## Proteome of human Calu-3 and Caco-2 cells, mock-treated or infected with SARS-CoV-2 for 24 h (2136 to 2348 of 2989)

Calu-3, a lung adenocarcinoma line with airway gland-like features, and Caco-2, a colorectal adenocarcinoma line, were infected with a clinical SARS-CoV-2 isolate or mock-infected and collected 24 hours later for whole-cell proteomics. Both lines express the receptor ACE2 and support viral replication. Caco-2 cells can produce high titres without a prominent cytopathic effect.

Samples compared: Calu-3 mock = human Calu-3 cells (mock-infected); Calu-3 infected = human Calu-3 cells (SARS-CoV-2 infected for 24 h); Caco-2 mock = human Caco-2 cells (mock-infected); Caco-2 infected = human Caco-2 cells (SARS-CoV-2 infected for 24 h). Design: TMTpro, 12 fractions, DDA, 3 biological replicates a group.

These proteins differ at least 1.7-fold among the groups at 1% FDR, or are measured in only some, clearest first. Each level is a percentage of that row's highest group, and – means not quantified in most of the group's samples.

| Gene | Protein name | Calu-3 mock | Calu-3 infected | Caco-2 mock | Caco-2 infected |
| --- | --- | --- | --- | --- | --- |
| TMCC1 | Transmembrane and coiled-coil domains protein 1 | 100 | 84 | 53 | 47 |
| STAMBP | STAM-binding protein | 55 | 87 | 99 | 100 |
| RCN1 | Reticulocalbin-1 | 100 | 81 | 53 | 56 |
| MYO6 | Unconventional myosin-VI | 84 | 100 | 58 | 54 |
| AGPAT3 | 1-acyl-sn-glycerol-3-phosphate acyltransferase gamma | 100 | 80 | 51 | 54 |
| MOGS | Mannosyl-oligosaccharide glucosidase | 100 | 84 | 55 | 56 |
| STOM | Stomatin | 100 | 77 | 55 | 55 |
| PMM2 | Phosphomannomutase 2 | 51 | 99 | 94 | 100 |
| B4GALT3 | Beta-1,4-galactosyltransferase 3 | 100 | 66 | 45 | 55 |
| SH3GLB2 | Endophilin-B2 | 54 | 77 | 100 | 88 |
| REEP5 | Receptor expression-enhancing protein 5 | 100 | 73 | 56 | 55 |
| EIF1AX | Eukaryotic translation initiation factor 1A, X-chromosomal | 49 | 79 | 97 | 100 |
| EIF2AK4 | eIF-2-alpha kinase GCN2 | 55 | 61 | 100 | 96 |
| BLMH | Bleomycin hydrolase | 42 | 67 | 96 | 100 |
| LRRC20 | Leucine-rich repeat-containing protein 20 | 51 | 79 | 100 | 92 |
| GMPPB | Mannose-1-phosphate guanylyltransferase catalytic subunit beta | 53 | 100 | 80 | 81 |
| MACO1 | Macoilin | 100 | 77 | 55 | 55 |
| PELO | Protein pelota homolog | 47 | 77 | 95 | 100 |
| UEVLD | Ubiquitin-conjugating enzyme E2 variant 3 | 54 | 75 | 100 | 100 |
| LRRC47 | Leucine-rich repeat-containing protein 47 | 54 | 100 | 90 | 85 |
| MYH9 | Myosin-9 | 49 | 100 | 96 | 96 |
| CNST | Consortin | 100 | 76 | 48 | 47 |
| WARS1 | Tryptophan--tRNA ligase, cytoplasmic | 53 | 100 | 79 | 76 |
| NUDC | Nuclear migration protein nudC | 52 | 100 | 89 | 88 |
| YWHAH | 14-3-3 protein eta | 50 | 100 | 76 | 80 |
| RPAP1 | RNA polymerase II-associated protein 1 | 54 | 70 | 100 | 99 |
| EOGT | EGF domain-specific O-linked N-acetylglucosamine transferase | 100 | 81 | 50 | 56 |
| ISOC2 | Isochorismatase domain-containing protein 2 | 100 | 88 | 55 | 53 |
| THOP1 | Thimet oligopeptidase | 55 | 92 | 100 | 99 |
| PARS2 | Probable proline--tRNA ligase, mitochondrial | 100 | 95 | 54 | 57 |
| BCS1L | Mitochondrial chaperone BCS1 | 100 | 86 | 56 | 54 |
| CDC23 | Cell division cycle protein 23 homolog | 59 | 54 | 100 | 97 |
| ATPAF1 | ATP synthase mitochondrial F1 complex assembly factor 1 | 100 | 81 | 55 | 56 |
| OARD1 | ADP-ribose glycohydrolase OARD1 | 55 | 82 | 99 | 100 |
| RAB10 | Ras-related protein Rab-10 | 100 | 79 | 55 | 56 |
| MAT2B | Methionine adenosyltransferase 2 subunit beta | 72 | 100 | 54 | 53 |
| EXT2 | Exostosin-2 | 100 | 54 | 76 | 72 |
| PROX1 | Prospero homeobox protein 1 | 40 | 38 | 100 | 98 |
| ADD1 | Alpha-adducin | 57 | 56 | 100 | 99 |
| RAB11A | Ras-related protein Rab-11A | 100 | 78 | 51 | 53 |
| REPS1 | RalBP1-associated Eps domain-containing protein 1 | 56 | 59 | 100 | 98 |
| TRIM25 | E3 ubiquitin/ISG15 ligase TRIM25 | 54 | 80 | 88 | 100 |
| PPP1R7 | Protein phosphatase 1 regulatory subunit 7 | 54 | 100 | 83 | 79 |
| PFKL | ATP-dependent 6-phosphofructokinase, liver type | 55 | 87 | 100 | 99 |
| TTC1 | Tetratricopeptide repeat protein 1 | 51 | 71 | 100 | 96 |
| CHMP1B | Charged multivesicular body protein 1b | 54 | 66 | 100 | 96 |
| DCP2 | m7GpppN-mRNA hydrolase | 54 | 62 | 98 | 100 |
| NIBAN2 | Protein Niban 2 | 53 | 94 | 100 | 87 |
| FNDC3A | Fibronectin type-III domain-containing protein 3A | 100 | 76 | 56 | 55 |
| CBX4 | E3 SUMO-protein ligase CBX4 | 100 | 48 | 74 | 75 |
| ARMC9 | LisH domain-containing protein ARMC9 | 53 | 76 | 100 | 86 |
| ATOX1 | Copper transport protein ATOX1 | 52 | 96 | 100 | 91 |
| CAD | Multifunctional protein CAD | 55 | 86 | 100 | 98 |
| ECT2 | Protein ECT2 | 100 | 59 | 52 | 54 |
| CPNE1 | Copine-1 | 52 | 82 | 100 | 96 |
| HSPBP1 | Hsp70-binding protein 1 | 51 | 79 | 99 | 100 |
| NDUFV2 | NADH dehydrogenase [ubiquinone] flavoprotein 2, mitochondrial | 100 | 74 | 55 | 55 |
| ADGRG6 | Adhesion G-protein coupled receptor G6 | 100 | 57 | 51 | 54 |
| MRPL57 | Large ribosomal subunit protein mL63 | 100 | 83 | 53 | 57 |
| NAA30 | N-alpha-acetyltransferase 30 | 54 | 76 | 100 | 98 |
| PATL1 | Protein PAT1 homolog 1 | 55 | 81 | 100 | 98 |
| RBBP8NL | RBBP8 N-terminal-like protein | 54 | 50 | 100 | 94 |
| ASL | Argininosuccinate lyase | 53 | 100 | 96 | 95 |
| MAOA | Amine oxidase [flavin-containing] A | 97 | 100 | 50 | 54 |
| SPTBN1 | Spectrin beta chain, non-erythrocytic 1 | 100 | 91 | 55 | 57 |
| HMG20B | SWI/SNF-related matrix-associated actin-dependent regulator of chromatin subfamily E member 1-related | 78 | 54 | 100 | 95 |
| PGRMC2 | Membrane-associated progesterone receptor component 2 | 100 | 84 | 54 | 59 |
| ARSL | Arylsulfatase L | 59 | 55 | 91 | 100 |
| ITPKA | Inositol-trisphosphate 3-kinase A | 54 | 51 | 94 | 100 |
| DPYSL2 | Dihydropyrimidinase-related protein 2 | 52 | 100 | 97 | 94 |
| AFG3L2 | Mitochondrial inner membrane m-AAA protease component AFG3L2 | 100 | 84 | 56 | 57 |
| NSA2 | Ribosome biogenesis protein NSA2 homolog | 100 | 61 | 55 | 58 |
| AGFG2 | Arf-GAP domain and FG repeat-containing protein 2 | 53 | 62 | 100 | 92 |
| ACOX1 | Peroxisomal acyl-coenzyme A oxidase 1 | 100 | 72 | 55 | 56 |
| GLRX5 | Glutaredoxin-related protein 5, mitochondrial | 100 | 75 | 50 | 48 |
| AP3S1 | AP-3 complex subunit sigma-1 | 54 | 74 | 100 | 98 |
| ARMC1 | Armadillo repeat-containing protein 1 | 49 | 59 | 87 | 100 |
| KDELR3 | ER lumen protein-retaining receptor 3 | 100 | 71 | 51 | 53 |
| PTK7 | Inactive tyrosine-protein kinase 7 | 57 | 58 | 100 | 98 |
| ALKBH8 | tRNA (carboxymethyluridine(34)-5-O)-methyltransferase ALKBH8 | 49 | 62 | 100 | 98 |
| IFT25 | Intraflagellar transport protein 25 homolog | 47 | 68 | 100 | 78 |
| FHIP2A | FHF complex subunit HOOK interacting protein 2A | 54 | 100 | 91 | 92 |
| GFOD2 | Glucose-fructose oxidoreductase domain-containing protein 2 | 68 | 100 | 51 | 47 |
| CDK12 | Cyclin-dependent kinase 12 | 100 | 83 | 56 | 58 |
| SIK3 | Serine/threonine-protein kinase SIK3 | 55 | 62 | 100 | 97 |
| TTLL12 | Tubulin--tyrosine ligase-like protein 12 | 54 | 100 | 65 | 67 |
| OSTF1 | Osteoclast-stimulating factor 1 | 51 | 100 | 63 | 53 |
| MCUB | Calcium uniporter regulatory subunit MCUb, mitochondrial | 100 | 79 | 56 | 56 |
| NCOR2 | Nuclear receptor corepressor 2 | 100 | 81 | 57 | 56 |
| MICAL2 | [F-actin]-monooxygenase MICAL2 | 100 | 73 | 57 | 54 |
| MTCL2 | Microtubule cross-linking factor 2 | 53 | 67 | 100 | 81 |
| PITPNB | Phosphatidylinositol transfer protein beta isoform | 55 | 100 | 88 | 90 |
| PPP2R2A | Serine/threonine-protein phosphatase 2A 55 kDa regulatory subunit B alpha isoform | 56 | 92 | 100 | 99 |
| RIC8A | Chaperone Ric-8A | 51 | 66 | 100 | 92 |
| EFHD2 | EF-hand domain-containing protein D2 | 53 | 100 | 68 | 72 |
| ING2 | Inhibitor of growth protein 2 | 100 | 78 | 59 | 50 |
| EARS2 | Nondiscriminating glutamyl-tRNA synthetase EARS2, mitochondrial | 100 | 81 | 53 | 58 |
| VPS25 | Vacuolar protein-sorting-associated protein 25 | 55 | 67 | 99 | 100 |
| SLC27A4 | Long-chain fatty acid transport protein 4 | 100 | 85 | 51 | 58 |
| TRMT112 | Multifunctional methyltransferase subunit TRM112-like protein | 44 | 53 | 100 | 88 |
| NDUFS3 | NADH dehydrogenase [ubiquinone] iron-sulfur protein 3, mitochondrial | 100 | 77 | 55 | 57 |
| ATG4B | Cysteine protease ATG4B | 52 | 77 | 100 | 97 |
| PSMG1 | Proteasome assembly chaperone 1 | 55 | 77 | 95 | 100 |
| NMI | N-myc-interactor | 57 | 100 | 47 | 53 |
| GMDS | GDP-mannose 4,6 dehydratase | 54 | 100 | 64 | 65 |
| AKR7A2 | Aflatoxin B1 aldehyde reductase member 2 | 56 | 77 | 100 | 100 |
| SHCBP1 | SHC SH2 domain-binding protein 1 | 100 | 82 | 60 | 55 |
| MTUS1 | Microtubule-associated tumor suppressor 1 | 51 | 69 | 100 | 97 |
| LPP | Lipoma-preferred partner | 56 | 97 | 100 | 100 |
| TKT | Transketolase | 47 | 100 | 85 | 79 |
| L1CAM | Neural cell adhesion molecule L1 | 100 | 54 | 47 | 50 |
| PLCG1 | 1-phosphatidylinositol 4,5-bisphosphate phosphodiesterase gamma-1 | 56 | 67 | 99 | 100 |
| UGGT1 | UDP-glucose:glycoprotein glucosyltransferase 1 | 100 | 84 | 56 | 57 |
| DNAJA1 | DnaJ homolog subfamily A member 1 | 54 | 63 | 95 | 100 |
| TMEM181 | Transmembrane protein 181 | 100 | 81 | 54 | 43 |
| KAT6A | Histone acetyltransferase KAT6A | 100 | 73 | 54 | 56 |
| HSPH1 | Heat shock protein 105 kDa | 54 | 84 | 99 | 100 |
| CISD3 | CDGSH iron-sulfur domain-containing protein 3, mitochondrial | 100 | 85 | 54 | 55 |
| EDEM2 | ER degradation-enhancing alpha-mannosidase-like protein 2 | 100 | 70 | 55 | 54 |
| MRPL18 | Large ribosomal subunit protein uL18m | 100 | 74 | 54 | 61 |
| TMT1A | Thiol S-methyltransferase TMT1A | 92 | 100 | 52 | 49 |
| MCTS1 | Malignant T-cell-amplified sequence 1 | 54 | 94 | 100 | 97 |
| GPRC5C | G-protein coupled receptor family C group 5 member C | 56 | 58 | 98 | 100 |
| SSR4 | Translocon-associated protein subunit delta | 100 | 68 | 51 | 57 |
| NUDT2 | Bis(5'-nucleosyl)-tetraphosphatase [asymmetrical] | 51 | 59 | 100 | 87 |
| CPD | Carboxypeptidase D | 90 | 55 | 100 | 97 |
| SEC23A | Protein transport protein Sec23A | 56 | 68 | 91 | 100 |
| MARVELD3 | MARVEL domain-containing protein 3 | 65 | 53 | 95 | 100 |
| CCNA2 | Cyclin-A2 | 60 | 56 | 100 | 94 |
| KNL1 | Outer kinetochore KNL1 complex subunit KNL1 | 65 | 51 | 93 | 100 |
| SPHK2 | Sphingosine kinase 2 | 51 | 42 | 95 | 100 |
| AHR | Aryl hydrocarbon receptor | 100 | 100 | 56 | 58 |
| CDS1 | Phosphatidate cytidylyltransferase 1 | 100 | 78 | 46 | 57 |
| ACO2 | Aconitate hydratase, mitochondrial | 100 | 84 | 56 | 59 |
| COQ3 | Ubiquinone biosynthesis O-methyltransferase, mitochondrial | 100 | 84 | 56 | 53 |
| GAN | Gigaxonin | 55 | 76 | 95 | 100 |
| TMEM222 | Transmembrane protein 222 | 100 | 93 | 53 | 55 |
| STYK1 | Tyrosine-protein kinase STYK1 | 100 | 55 | 48 | 46 |
| NDUFV1 | NADH dehydrogenase [ubiquinone] flavoprotein 1, mitochondrial | 100 | 73 | 57 | 55 |
| NBEAL1 | Neurobeachin-like protein 1 | 54 | 67 | 99 | 100 |
| KANK1 | KN motif and ankyrin repeat domain-containing protein 1 | 56 | 53 | 96 | 100 |
| KIN | DNA/RNA-binding protein KIN17 | 54 | 63 | 100 | 96 |
| NUDT16 | U8 snoRNA-decapping enzyme | 55 | 84 | 100 | 94 |
| PIGK | GPI-anchor transamidase | 100 | 81 | 56 | 63 |
| NARS1 | Asparagine--tRNA ligase, cytoplasmic | 46 | 100 | 68 | 65 |
| SPTLC2 | Serine palmitoyltransferase 2 | 100 | 75 | 56 | 57 |
| IMMT | MICOS complex subunit MIC60 | 100 | 83 | 56 | 61 |
| RPF2 | Ribosome production factor 2 homolog | 100 | 75 | 53 | 57 |
| ECHS1 | Enoyl-CoA hydratase, mitochondrial | 69 | 56 | 95 | 100 |
| SMARCC2 | SWI/SNF complex subunit SMARCC2 | 100 | 84 | 57 | 58 |
| SLC25A17 | Peroxisomal membrane protein PMP34 | 100 | 78 | 55 | 57 |
| DDI2 | Protein DDI1 homolog 2 | 56 | 77 | 100 | 97 |
| INSR | Insulin receptor | 55 | 45 | 89 | 100 |
| HDAC6 | Protein deacetylase HDAC6 | 52 | 80 | 96 | 100 |
| HSP90AB1 | Heat shock protein HSP 90-beta | 51 | 100 | 92 | 90 |
| EPS8L2 | Epidermal growth factor receptor kinase substrate 8-like protein 2 | 56 | 80 | 100 | 98 |
| CEACAM1 | Cell adhesion molecule CEACAM1 | 100 | 86 | 50 | 51 |
| PREP | Prolyl endopeptidase | 55 | 100 | 93 | 90 |
| SPOUT1 | 28S rRNA (uridine-N(3))-methyltransferase | 74 | 56 | 100 | 91 |
| PYCR1 | Pyrroline-5-carboxylate reductase 1, mitochondrial | 100 | 68 | 54 | 56 |
| ABCA2 | ATP-binding cassette sub-family A member 2 | 100 | 85 | 50 | 50 |
| CRKL | Crk-like protein | 56 | 83 | 100 | 97 |
| CHID1 | Chitinase domain-containing protein 1 | 65 | 52 | 85 | 100 |
| SEC24C | Protein transport protein Sec24C | 54 | 78 | 100 | 98 |
| HBS1L | HBS1-like protein | 50 | 74 | 94 | 100 |
| NDUFS7 | NADH dehydrogenase [ubiquinone] iron-sulfur protein 7, mitochondrial | 100 | 75 | 51 | 56 |
| RTCA | RNA 3'-terminal phosphate cyclase | 55 | 78 | 100 | 93 |
| ZHX2 | Zinc fingers and homeoboxes protein 2 | 100 | 79 | 53 | 53 |
| MRPL53 | Large ribosomal subunit protein mL53 | 100 | 78 | 56 | 58 |
| UTP20 | Small subunit processome component 20 homolog | 100 | 85 | 57 | 58 |
| TBC1D23 | TBC1 domain family member 23 | 56 | 72 | 100 | 98 |
| PLPP3 | Phospholipid phosphatase 3 | 57 | 53 | 96 | 100 |
| IL17RA | Interleukin-17 receptor A | 83 | 51 | 87 | 100 |
| PTPRM | Receptor-type tyrosine-protein phosphatase mu | 56 | 72 | 97 | 100 |
| ACSL4 | Long-chain-fatty-acid--CoA ligase 4 | 100 | 81 | 57 | 57 |
| RNPEP | Aminopeptidase B | 56 | 100 | 91 | 89 |
| TUBG1 | Tubulin gamma-1 chain | 56 | 70 | 100 | 96 |
| HNRNPH2 | Heterogeneous nuclear ribonucleoprotein H2 | 100 | 88 | 59 | 57 |
| SLC25A36 | Solute carrier family 25 member 36 | 100 | 65 | 56 | 49 |
| CCDC6 | Coiled-coil domain-containing protein 6 | 56 | 75 | 95 | 100 |
| SNTB2 | Beta-2-syntrophin | 57 | 66 | 99 | 100 |
| CRYZL1 | Quinone oxidoreductase-like protein 1 | 56 | 77 | 100 | 97 |
| PLIN3 | Perilipin-3 | 51 | 68 | 98 | 100 |
| ZYX | Zyxin | 52 | 78 | 90 | 100 |
| TSN | Translin | 54 | 100 | 100 | 95 |
| KCTD2 | BTB/POZ domain-containing protein KCTD2 | 46 | 59 | 100 | 93 |
| ATAD2 | ATPase family AAA domain-containing protein 2 | 100 | 62 | 56 | 57 |
| AGRN | Agrin | 100 | 60 | 56 | 64 |
| TXN2 | Thioredoxin, mitochondrial | 100 | 76 | 54 | 54 |
| MAP2K1 | Dual specificity mitogen-activated protein kinase kinase 1 | 54 | 100 | 88 | 81 |
| ELP2 | Elongator complex protein 2 | 55 | 70 | 100 | 97 |
| FAHD2A | Oxaloacetate tautomerase FAHD2A, mitochondrial | 93 | 100 | 54 | 56 |
| NME2 | Nucleoside diphosphate kinase B | 50 | 100 | 80 | 79 |
| TUBA8 | Tubulin alpha-8 chain | 43 | 77 | 100 | 76 |
| PALLD | Palladin | 54 | 80 | 100 | 99 |
| SNX12 | Sorting nexin-12 | 53 | 83 | 95 | 100 |
| DARS2 | Aspartate--tRNA ligase, mitochondrial | 100 | 86 | 57 | 57 |
| PSAT1 | Phosphoserine aminotransferase | 56 | 93 | 100 | 91 |
| NFKB1 | Nuclear factor NF-kappa-B p105 subunit | 55 | 85 | 100 | 90 |
| INPPL1 | Phosphatidylinositol 3,4,5-trisphosphate 5-phosphatase 2 | 57 | 64 | 100 | 94 |
| VPS11 | Vacuolar protein sorting-associated protein 11 homolog | 57 | 64 | 97 | 100 |
| DHRS11 | Dehydrogenase/reductase SDR family member 11 | 53 | 100 | 82 | 90 |
| LRBA | Lipopolysaccharide-responsive and beige-like anchor protein | 57 | 84 | 100 | 98 |
| GMPR2 | GMP reductase 2 | 53 | 64 | 94 | 100 |
| PLAAT3 | Phospholipase A and acyltransferase 3 | 100 | 72 | 50 | 48 |
| NME4 | Nucleoside diphosphate kinase, mitochondrial | 100 | 81 | 56 | 59 |
| MYL12B | Myosin regulatory light chain 12B | 50 | 100 | 85 | 83 |
| RPS28 | Small ribosomal subunit protein eS28 | 50 | 65 | 90 | 100 |
| KLC4 | Kinesin light chain 4 | 56 | 82 | 100 | 100 |
| NUBPL | Iron-sulfur cluster transfer protein NUBPL | 100 | 81 | 54 | 58 |
| ALDH1L2 | Mitochondrial 10-formyltetrahydrofolate dehydrogenase | 100 | 89 | 53 | 52 |
| MORF4L1 | Mortality factor 4-like protein 1 | 94 | 56 | 100 | 91 |
| UPP1 | Uridine phosphorylase 1 | 54 | 100 | 49 | 49 |